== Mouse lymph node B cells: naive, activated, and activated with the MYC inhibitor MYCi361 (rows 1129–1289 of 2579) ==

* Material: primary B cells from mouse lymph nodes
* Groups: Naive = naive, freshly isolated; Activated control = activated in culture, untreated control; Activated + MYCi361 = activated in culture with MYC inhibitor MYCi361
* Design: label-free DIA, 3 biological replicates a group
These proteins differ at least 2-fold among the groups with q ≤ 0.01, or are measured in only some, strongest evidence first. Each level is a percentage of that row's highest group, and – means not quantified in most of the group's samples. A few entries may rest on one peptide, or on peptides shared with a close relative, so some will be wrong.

Map3k1 (Mitogen-activated protein kinase kinase kinase 1): Naive = 100, Activated control = 31, Activated + MYCi361 = 30; Smyd3 (Histone-lysine N-methyltransferase SMYD3): Naive = 27, Activated control = 100, Activated + MYCi361 = 77; Afg2a (ATPase family gene 2 protein homolog A): Naive = 36, Activated control = 100, Activated + MYCi361 = 76; Ptpre (Receptor-type tyrosine-protein phosphatase epsilon): Naive = 100, Activated control = 19, Activated + MYCi361 = 21; Rasal1 (RasGAP-activating-like protein 1): Naive = 34, Activated control = 100, Activated + MYCi361 = 80; Gla (Alpha-galactosidase A): Naive = 22, Activated control = 100, Activated + MYCi361 = 77; Zfand3 (AN1-type zinc finger protein 3): Naive = 15, Activated control = 100, Activated + MYCi361 = 70; Rpl32 (Large ribosomal subunit protein eL32): Naive = 28, Activated control = 100, Activated + MYCi361 = 57; Cep152 (Centrosomal protein of 152 kDa): Naive = 38, Activated control = 100, Activated + MYCi361 = 20; Ears2 (Nondiscriminating glutamyl-tRNA synthetase EARS2, mitochondrial): Naive = 100, Activated control = 24, Activated + MYCi361 = 56; Lrch4 (Leucine-rich repeat and calponin homology domain-containing protein 4): Naive = 100, Activated control = 32, Activated + MYCi361 = 48; Gga2 (ADP-ribosylation factor-binding protein GGA2): Naive = 100, Activated control = 30, Activated + MYCi361 = 34; Apaf1 (Apoptotic protease-activating factor 1): Naive = 100, Activated control = 17, Activated + MYCi361 = 51; Rps14 (Small ribosomal subunit protein uS11): Naive = 33, Activated control = 100, Activated + MYCi361 = 77; Paat (ATPase PAAT): Naive = 20, Activated control = 100, Activated + MYCi361 = 58; Mthfd1 (C-1-tetrahydrofolate synthase, cytoplasmic): Naive = 34, Activated control = 100, Activated + MYCi361 = 63; Lin7c (Protein lin-7 homolog C): Naive = 32, Activated control = 100, Activated + MYCi361 = 74; B3GNT2 (N-acetyllactosaminide beta-1,3-N-acetylglucosaminyltransferase 2): Naive = 100, Activated control = 31, Activated + MYCi361 = 20; Hadh (Hydroxyacyl-coenzyme A dehydrogenase, mitochondrial): Naive = 100, Activated control = 30, Activated + MYCi361 = 44; Sh2d2a (SH2 domain-containing protein 2A): Naive = 24, Activated control = 100, Activated + MYCi361 = 61; Mdn1 (A2Midasin): Naive = 20, Activated control = 100, Activated + MYCi361 = 73; Trim14 (Tripartite motif-containing protein 14): Naive = 100, Activated control = 29, Activated + MYCi361 = 35; Tmed3 (Transmembrane emp24 domain-containing protein 3): Naive = 14, Activated control = 100, Activated + MYCi361 = 20; Ctsa (Lysosomal protective protein): Naive = 100, Activated control = 46, Activated + MYCi361 = 33; Wdr74 (WD repeat-containing protein 74): Naive = 38, Activated control = 100, Activated + MYCi361 = 82; Gusb (Beta-glucuronidase): Naive = 27, Activated control = 100, Activated + MYCi361 = 32.
Btf3 (Transcription factor BTF3): Naive = 37, Activated control = 100, Activated + MYCi361 = 52; Mesd (LRP chaperone MESD): Naive = 34, Activated control = 100, Activated + MYCi361 = 72; Prmt9 (Protein arginine N-methyltransferase 9): Naive = 100, Activated control = 44, Activated + MYCi361 = 32; Cr2 (Complement receptor type 2): Naive = 100, Activated control = 32, Activated + MYCi361 = 39; Clcn7 (H(+)/Cl(-) exchange transporter 7): Naive = 100, Activated control = 31, Activated + MYCi361 = 47; Clic4 (Chloride intracellular channel protein 4): Naive = 37, Activated control = 64, Activated + MYCi361 = 100; Cybb (NADPH oxidase 2): Naive = 100, Activated control = 34, Activated + MYCi361 = 48; Lactb (Serine beta-lactamase-like protein LACTB, mitochondrial): Naive = 100, Activated control = 35, Activated + MYCi361 = 52; Tmem222 (Transmembrane protein 222): Naive = 100, Activated control = –, Activated + MYCi361 = 20; Q8VE95 (UPF0598 protein C8orf82 homolog): Naive = 100, Activated control = 25, Activated + MYCi361 = 76; Grk2 (Beta-adrenergic receptor kinase 1): Naive = 100, Activated control = 39, Activated + MYCi361 = 47; Mettl14 (N(6)-adenosine-methyltransferase non-catalytic subunit METTL14): Naive = 100, Activated control = 33, Activated + MYCi361 = 47; Nptn (Neuroplastin): Naive = 30, Activated control = 100, Activated + MYCi361 = 58; Wdr36 (Q3WD repeat domain 36): Naive = 39, Activated control = 100, Activated + MYCi361 = 79; Rapgef6 (B2Rap guanine nucleotide exchange factor (GEF) 6): Naive = 100, Activated control = 37, Activated + MYCi361 = 49; Naa16 (N-alpha-acetyltransferase 16, NatA auxiliary subunit): Naive = 34, Activated control = 100, Activated + MYCi361 = 63; St13 (Hsc70-interacting protein): Naive = 37, Activated control = 100, Activated + MYCi361 = 83; Arhgap4 (Q80Rho GTPase activating protein 4): Naive = 100, Activated control = 33, Activated + MYCi361 = 53; Ifi204 (Interferon-activable protein 204): Naive = 100, Activated control = 32, Activated + MYCi361 = 43; Evl (Ena/VASP-like protein): Naive = 100, Activated control = 33, Activated + MYCi361 = 52; Rnf213 (E3 ubiquitin-protein ligase RNF213): Naive = 100, Activated control = 42, Activated + MYCi361 = 40; Glyctk (Glycerate kinase): Naive = 100, Activated control = –, Activated + MYCi361 = 24; Gimap7 (Q8GTPase, IMAP family member 7): Naive = 100, Activated control = 33, Activated + MYCi361 = 52; Ercc4 (DNA repair endonuclease XPF): Naive = 100, Activated control = 37, Activated + MYCi361 = 50; Zbed5 (B2Coiled-coil-helix-coiled-coil-helix domain containing 2-like): Naive = 23, Activated control = 95, Activated + MYCi361 = 100; Ufd1 (Ubiquitin recognition factor in ER-associated degradation protein 1): Naive = 36, Activated control = 100, Activated + MYCi361 = 73.
Slc35b2 (Adenosine 3'-phospho 5'-phosphosulfate transporter 1): Naive = 55, Activated control = 100, Activated + MYCi361 = 22; Cct6a (T-complex protein 1 subunit zeta): Naive = 41, Activated control = 100, Activated + MYCi361 = 81; Ccs (Copper chaperone for superoxide dismutase): Naive = 24, Activated control = 100, Activated + MYCi361 = 74; Cmtr1 (Cap-specific mRNA (nucleoside-2'-O-)-methyltransferase 1): Naive = 100, Activated control = 39, Activated + MYCi361 = 51; Mrpl58 (Large ribosomal subunit protein mL62): Naive = 34, Activated control = 100, Activated + MYCi361 = 66; Cpm (Carboxypeptidase M): Naive = 100, Activated control = 15, Activated + MYCi361 = 43; Lypla2 (Acyl-protein thioesterase 2): Naive = 100, Activated control = 36, Activated + MYCi361 = 49; Rps25 (Small ribosomal subunit protein eS25): Naive = 33, Activated control = 100, Activated + MYCi361 = 69; Ddx5 (Probable ATP-dependent RNA helicase DDX5): Naive = 38, Activated control = 100, Activated + MYCi361 = 77; Thumpd3 (tRNA (guanine(6)-N(2))-methyltransferase THUMP3): Naive = 26, Activated control = 93, Activated + MYCi361 = 100; Ywhae (14-3-3 protein epsilon): Naive = 41, Activated control = 100, Activated + MYCi361 = 88; Rbm19 (Probable RNA-binding protein 19): Naive = 30, Activated control = 100, Activated + MYCi361 = 71; Cep120 (Centrosomal protein of 120 kDa): Naive = 100, Activated control = 32, Activated + MYCi361 = 44; Phgdh (D-3-phosphoglycerate dehydrogenase): Naive = 38, Activated control = 67, Activated + MYCi361 = 100; Tes (Testin): Naive = 39, Activated control = 79, Activated + MYCi361 = 100; Plbd2 (Putative phospholipase B-like 2): Naive = 31, Activated control = 100, Activated + MYCi361 = 78; Anxa1 (Annexin A1): Naive = 100, Activated control = 35, Activated + MYCi361 = 65; Cnpy2 (Protein canopy homolog 2): Naive = 38, Activated control = 88, Activated + MYCi361 = 100; Traf1 (TNF receptor-associated factor 1): Naive = 29, Activated control = 100, Activated + MYCi361 = 92; Nfu1 (NFU1 iron-sulfur cluster scaffold homolog, mitochondrial): Naive = 31, Activated control = 100, Activated + MYCi361 = 94; Ankrd44 (Serine/threonine-protein phosphatase 6 regulatory ankyrin repeat subunit B): Naive = 100, Activated control = 35, Activated + MYCi361 = 51; Rps4x (Small ribosomal subunit protein eS4): Naive = 37, Activated control = 100, Activated + MYCi361 = 78; Cetn3 (Centrin-3): Naive = 31, Activated control = 100, Activated + MYCi361 = 71; Rpl22 (Large ribosomal subunit protein eL22): Naive = 36, Activated control = 100, Activated + MYCi361 = 70; Mat2a (S-adenosylmethionine synthase isoform type-2): Naive = 31, Activated control = 100, Activated + MYCi361 = 62; P2ry10 (Putative P2Y purinoceptor 10): Naive = 100, Activated control = 23, Activated + MYCi361 = 26.
Pop4 (Ribonuclease P protein subunit p29): Naive = 35, Activated control = 100, Activated + MYCi361 = 74; Dglucy (D-glutamate cyclase, mitochondrial): Naive = 100, Activated control = 28, Activated + MYCi361 = 56; Vamp2 (Vesicle-associated membrane protein 2): Naive = 27, Activated control = 53, Activated + MYCi361 = 100; Pon2 (Serum paraoxonase/arylesterase 2): Naive = 100, Activated control = 33, Activated + MYCi361 = 43; Rexo1 (RNA exonuclease 1 homolog): Naive = 25, Activated control = 98, Activated + MYCi361 = 100; Picalm (Phosphatidylinositol-binding clathrin assembly protein): Naive = 100, Activated control = 35, Activated + MYCi361 = 53; Alkbh2 (DNA oxidative demethylase ALKBH2): Naive = 20, Activated control = 100, Activated + MYCi361 = –; L3mbtl2 (Lethal(3)malignant brain tumor-like protein 2): Naive = 18, Activated control = 100, Activated + MYCi361 = 50; Pbdc1 (Protein PBDC1): Naive = 37, Activated control = 100, Activated + MYCi361 = 95; Myo18a (Unconventional myosin-XVIIIa): Naive = 100, Activated control = 40, Activated + MYCi361 = 48; F2 (Prothrombin): Naive = 100, Activated control = 28, Activated + MYCi361 = 48; Imp3 (U3 small nucleolar ribonucleoprotein protein IMP3): Naive = 28, Activated control = 100, Activated + MYCi361 = 78; Ogfod3 (2-oxoglutarate and iron-dependent oxygenase domain-containing protein 3): Naive = 29, Activated control = 100, Activated + MYCi361 = 91; Trim26 (Tripartite motif-containing protein 26): Naive = 100, Activated control = 55, Activated + MYCi361 = 29; Rab8b (Ras-related protein Rab-8B): Naive = 30, Activated control = 100, Activated + MYCi361 = 69; Rpl27 (Large ribosomal subunit protein eL27): Naive = 33, Activated control = 100, Activated + MYCi361 = 62; Lztfl1 (Leucine zipper transcription factor-like protein 1): Naive = 34, Activated control = 81, Activated + MYCi361 = 100; Ell (RNA polymerase II elongation factor ELL): Naive = 30, Activated control = 100, Activated + MYCi361 = 75; Gtf2a1 (Transcription initiation factor IIA subunit 1): Naive = 32, Activated control = 100, Activated + MYCi361 = 100; Slc39a7 (Zinc transporter SLC39A7): Naive = 100, Activated control = 31, Activated + MYCi361 = 38; Ap3m2 (AP-3 complex subunit mu-2): Naive = 100, Activated control = –, Activated + MYCi361 = 18; Nop16 (Nucleolar protein 16): Naive = 34, Activated control = 100, Activated + MYCi361 = 73; Klhl36 (Kelch-like protein 36): Naive = 100, Activated control = 30, Activated + MYCi361 = 32; Pdcd2 (Programmed cell death protein 2): Naive = 36, Activated control = 100, Activated + MYCi361 = 84; Acap2 (Arf-GAP with coiled-coil, ANK repeat and PH domain-containing protein 2): Naive = 100, Activated control = 39, Activated + MYCi361 = 45; Ddx19b (Q8R3RNA helicase): Naive = 100, Activated control = 37, Activated + MYCi361 = 31.
Trub1 (Pseudouridylate synthase TRUB1): Naive = 24, Activated control = 100, Activated + MYCi361 = 63; G3bp2 (Ras GTPase-activating protein-binding protein 2): Naive = 33, Activated control = 100, Activated + MYCi361 = 75; Uvssa (UV-stimulated scaffold protein A): Naive = 100, Activated control = 32, Activated + MYCi361 = 41; Dnaaf5 (Dynein axonemal assembly factor 5): Naive = 31, Activated control = 100, Activated + MYCi361 = 77; Vwa5a (von Willebrand factor A domain-containing protein 5A): Naive = 100, Activated control = 31, Activated + MYCi361 = 42; Cox10 (Protoheme IX farnesyltransferase, mitochondrial): Naive = –, Activated control = 100, Activated + MYCi361 = 33; Nudcd2 (NudC domain-containing protein 2): Naive = 34, Activated control = 100, Activated + MYCi361 = 65; Cct2 (T-complex protein 1 subunit beta): Naive = 39, Activated control = 100, Activated + MYCi361 = 74; Eif1ad (Probable RNA-binding protein EIF1AD): Naive = 34, Activated control = 100, Activated + MYCi361 = 98; Suox (Sulfite oxidase, mitochondrial): Naive = 100, Activated control = 31, Activated + MYCi361 = 49; Arhgap15 (Rho GTPase-activating protein 15): Naive = 100, Activated control = 32, Activated + MYCi361 = 48; Poc5 (Centrosomal protein POC5): Naive = 100, Activated control = 28, Activated + MYCi361 = 56; Rexo4 (RNA exonuclease 4): Naive = 36, Activated control = 100, Activated + MYCi361 = 74; Opa3 (Optic atrophy 3 protein homolog): Naive = 100, Activated control = 31, Activated + MYCi361 = 52; Lxn (Latexin): Naive = 100, Activated control = 30, Activated + MYCi361 = 57; Irgm1 (Immunity-related GTPase family M protein 1): Naive = 100, Activated control = 42, Activated + MYCi361 = 40; Rplp0 (Large ribosomal subunit protein uL10): Naive = 36, Activated control = 100, Activated + MYCi361 = 70; Siglec10 (Sialic acid-binding Ig-like lectin 10): Naive = 100, Activated control = 34, Activated + MYCi361 = 34; Xpot (Exportin-T): Naive = 25, Activated control = 65, Activated + MYCi361 = 100; Psen1 (Presenilin-1): Naive = 30, Activated control = 100, Activated + MYCi361 = 93; Wiz (Protein Wiz): Naive = 38, Activated control = 100, Activated + MYCi361 = 96; Npm1 (Nucleophosmin): Naive = 35, Activated control = 100, Activated + MYCi361 = 66; Armt1 (Damage-control phosphatase ARMT1): Naive = 100, Activated control = 38, Activated + MYCi361 = 52; Phax (Phosphorylated adapter RNA export protein): Naive = 35, Activated control = 100, Activated + MYCi361 = 62; Dnajc21 (DnaJ homolog subfamily C member 21): Naive = 27, Activated control = 100, Activated + MYCi361 = 89; Nsd1 (Histone-lysine N-methyltransferase, H3 lysine-36 specific): Naive = 23, Activated control = 100, Activated + MYCi361 = 43.
Grk6 (G protein-coupled receptor kinase 6): Naive = 100, Activated control = 39, Activated + MYCi361 = 54; Zc3h12c (Probable ribonuclease ZC3H12C): Naive = 25, Activated control = 100, Activated + MYCi361 = 57; Haus8 (HAUS augmin-like complex subunit 8): Naive = 100, Activated control = –, Activated + MYCi361 = 20; Dffb (DNA fragmentation factor subunit beta): Naive = 100, Activated control = 33, Activated + MYCi361 = 60; Alg1 (Chitobiosyldiphosphodolichol beta-mannosyltransferase): Naive = 100, Activated control = 29, Activated + MYCi361 = 39; Shmt1 (Serine hydroxymethyltransferase, cytosolic): Naive = 37, Activated control = 100, Activated + MYCi361 = 75; Kgd4 (Alpha-ketoglutarate dehydrogenase component 4): Naive = 100, Activated control = 39, Activated + MYCi361 = 32; Ttc7a (Tetratricopeptide repeat protein 7A): Naive = 100, Activated control = 35, Activated + MYCi361 = 49; Ythdf2 (YTH domain-containing family protein 2): Naive = 35, Activated control = 100, Activated + MYCi361 = 74; Ubap2l (Ubiquitin-associated protein 2-like): Naive = 37, Activated control = 100, Activated + MYCi361 = 63; Tm9sf3 (Transmembrane 9 superfamily member 3): Naive = 97, Activated control = 100, Activated + MYCi361 = 28; Mtm1 (Myotubularin): Naive = 100, Activated control = 24, Activated + MYCi361 = 32; Iglc2 (Ig lambda-2 chain C region): Naive = 100, Activated control = 43, Activated + MYCi361 = 19; Paics (Bifunctional phosphoribosylaminoimidazole carboxylase/phosphoribosylaminoimidazole succinocarboxamide synthetase): Naive = 40, Activated control = 100, Activated + MYCi361 = 65; Cybc1 (Cytochrome b-245 chaperone 1): Naive = 100, Activated control = 36, Activated + MYCi361 = 59; Ciao2a (Cytosolic iron-sulfur assembly component 2A): Naive = 33, Activated control = 100, Activated + MYCi361 = 61; Xrcc4 (DNA repair protein XRCC4): Naive = 28, Activated control = 100, Activated + MYCi361 = 69; Cbr1 (Carbonyl reductase [NADPH] 1): Naive = 100, Activated control = 36, Activated + MYCi361 = 58; Map4k2 (Mitogen-activated protein kinase kinase kinase kinase 2): Naive = 100, Activated control = 28, Activated + MYCi361 = 51; Lig1 (DNA ligase 1): Naive = 26, Activated control = 100, Activated + MYCi361 = 34; Lrrfip2 (Leucine-rich repeat flightless-interacting protein 2): Naive = 31, Activated control = 97, Activated + MYCi361 = 100; Dhx37 (Q6DEAH (Asp-Glu-Ala-His) box polypeptide 37): Naive = 35, Activated control = 100, Activated + MYCi361 = 71; Slc28a2 (Sodium/nucleoside cotransporter 2): Naive = 100, Activated control = 32, Activated + MYCi361 = 41; Slc25a24 (Mitochondrial adenyl nucleotide antiporter SLC25A24): Naive = 100, Activated control = 27, Activated + MYCi361 = 44; Sdc4 (Syndecan-4): Naive = 26, Activated control = 100, Activated + MYCi361 = 77; Eloc (Elongin-C): Naive = 34, Activated control = 100, Activated + MYCi361 = 91.
Grap2 (GRB2-related adaptor protein 2): Naive = 100, Activated control = 27, Activated + MYCi361 = 60; Mettl2 (tRNA N(3)-cytidine methyltransferase METTL2): Naive = 33, Activated control = 100, Activated + MYCi361 = 92; Syne3 (Nesprin-3): Naive = 100, Activated control = 38, Activated + MYCi361 = 49; Setd1b (Histone-lysine N-methyltransferase SETD1B): Naive = 100, Activated control = 30, Activated + MYCi361 = 35; Znf691 (Zinc finger protein 691): Naive = 100, Activated control = 21, Activated + MYCi361 = 32.